Targeted phosphorylation-site panel in mouse hippocampus 4 and 24 h after pilocarpine-induced status epilepticus

Adult male C57BL/6N mice were given pilocarpine, a muscarinic acetylcholine receptor agonist, to induce status epilepticus (SE), which was stopped 40 minutes later with diazepam. Control mice received saline in place of pilocarpine plus the same diazepam injection, and the hippocampus was collected 4 or 24 h later. Phosphopeptides were enriched with titanium dioxide and quantified by parallel reaction monitoring, a targeted method that measures only a preselected panel. The sites were chosen from an earlier discovery experiment to represent the main SE-dependent changes, along with a few unchanging control sites.

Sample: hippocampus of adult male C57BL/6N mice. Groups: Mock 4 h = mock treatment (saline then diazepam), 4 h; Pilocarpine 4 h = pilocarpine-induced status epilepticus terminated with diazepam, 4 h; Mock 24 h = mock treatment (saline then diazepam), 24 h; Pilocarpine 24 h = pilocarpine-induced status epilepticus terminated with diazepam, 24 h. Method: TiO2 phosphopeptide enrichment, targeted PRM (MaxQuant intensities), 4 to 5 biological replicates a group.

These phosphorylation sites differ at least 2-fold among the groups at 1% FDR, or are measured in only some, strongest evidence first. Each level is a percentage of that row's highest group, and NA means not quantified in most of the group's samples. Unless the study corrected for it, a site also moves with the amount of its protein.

Disks large homolog 2 (Dlg2 S65) [Q91XM9]: Mock 4 h = 100, Pilocarpine 4 h = 1, Mock 24 h = NA, Pilocarpine 24 h = 86; Calcium/calmodulin-dependent protein kinase type II subunit beta (Camk2b T382) [P28652]: Mock 4 h = 9, Pilocarpine 4 h = 96, Mock 24 h = 9, Pilocarpine 24 h = 100; Paralemmin-1 (Palm S108) [Q9Z0P4]: Mock 4 h = 100, Pilocarpine 4 h = 18, Mock 24 h = 56, Pilocarpine 24 h = 55; Serine/threonine-protein phosphatase (Ppp3cb S472) [P48453]: Mock 4 h = 20, Pilocarpine 4 h = 100, Mock 24 h = 20, Pilocarpine 24 h = 31; Drebrin (Dbn1 S241) [Q9QXS6]: Mock 4 h = 29, Pilocarpine 4 h = 100, Mock 24 h = 23, Pilocarpine 24 h = 46; Rho guanine nucleotide exchange factor 2 (Arhgef2 S646) [Q60875]: Mock 4 h = 26, Pilocarpine 4 h = 100, Mock 24 h = 35, Pilocarpine 24 h = 60; Microtubule-associated protein 1A (Map1a S2162) [Q9QYR6]: Mock 4 h = 24, Pilocarpine 4 h = 100, Mock 24 h = 24, Pilocarpine 24 h = 67; CAP-Gly domain-containing linker protein 1 (Clip1 S662) [Q922J3]: Mock 4 h = NA, Pilocarpine 4 h = 100, Mock 24 h = 23, Pilocarpine 24 h = 66; CUGBP, Elav-like family member 5 (Celf5 S38) [D3Z4K9]: Mock 4 h = 37, Pilocarpine 4 h = 100, Mock 24 h = 25, Pilocarpine 24 h = 35; Matrin-3 (Matr3 T150) [Q8K310]: Mock 4 h = 18, Pilocarpine 4 h = 100, Mock 24 h = 27, Pilocarpine 24 h = 25; RNA-binding protein 14 (Rbm14 S618) [Q8C2Q3]: Mock 4 h = 36, Pilocarpine 4 h = 100, Mock 24 h = 40, Pilocarpine 24 h = 54; Putative RNA-binding protein 15B (Rbm15b S559) [Q6PHZ5]: Mock 4 h = 40, Pilocarpine 4 h = 100, Mock 24 h = 50, Pilocarpine 24 h = 66; Microtubule-associated protein 2 (Map2 S365) [P20357]: Mock 4 h = 34, Pilocarpine 4 h = 100, Mock 24 h = 31, Pilocarpine 24 h = 73; Apoptotic chromatin condensation inducer in the nucleus (Acin1 S710) [Q9JIX8]: Mock 4 h = 33, Pilocarpine 4 h = 100, Mock 24 h = 35, Pilocarpine 24 h = 66; FYVE, RhoGEF and PH domain-containing protein 4 (Fgd4 S702) [Q91ZT5]: Mock 4 h = 45, Pilocarpine 4 h = 93, Mock 24 h = 34, Pilocarpine 24 h = 100; Protein phosphatase 3 catalytic subunit alpha (Ppp3ca S462) [P63328]: Mock 4 h = 39, Pilocarpine 4 h = 100, Mock 24 h = 38, Pilocarpine 24 h = 35; Probable ATP-dependent RNA helicase DDX20 (Ddx20 S569) [Q9JJY4]: Mock 4 h = 53, Pilocarpine 4 h = 71, Mock 24 h = 39, Pilocarpine 24 h = 100; mRNA decay activator protein ZFP36L1 (Zfp36l1 S54) [P23950]: Mock 4 h = NA, Pilocarpine 4 h = 70, Mock 24 h = 34, Pilocarpine 24 h = 100; Calcium-transporting ATPase (Atp2b3 T1079) [Q8C048]: Mock 4 h = 40, Pilocarpine 4 h = 100, Mock 24 h = 62, Pilocarpine 24 h = 43; Mitogen-activated protein kinase (Mapk3 T203) [Q63844]: Mock 4 h = 42, Pilocarpine 4 h = 77, Mock 24 h = 33, Pilocarpine 24 h = 100; Nuclear pore complex protein Nup98-Nup96 (Nup98 T670) [Q6PFD9]: Mock 4 h = 54, Pilocarpine 4 h = 100, Mock 24 h = 39, Pilocarpine 24 h = 65; Ras/Rap GTPase-activating protein SynGAP (Syngap1 S892) [F6SEU4]: Mock 4 h = 100, Pilocarpine 4 h = 39, Mock 24 h = 94, Pilocarpine 24 h = 78.

Many sites on RNA-binding and post-transcriptional regulators (Celf5 S38, Matr3 T150, Rbm14 S618, Acin1 S710) and on microtubule and actin proteins (Map1a, Map2, Drebrin, Clip1) peak at 4 h after SE, while the postsynaptic scaffold sites Dlg2 S65 and Syngap1 S892 are lower after SE than in mock-treated controls at 4 h. The activating Mapk3 T203 site is raised at both times, most strongly at 24 h. These are site-level intensities on a small hand-picked panel and are not corrected for changes in the parent protein's abundance.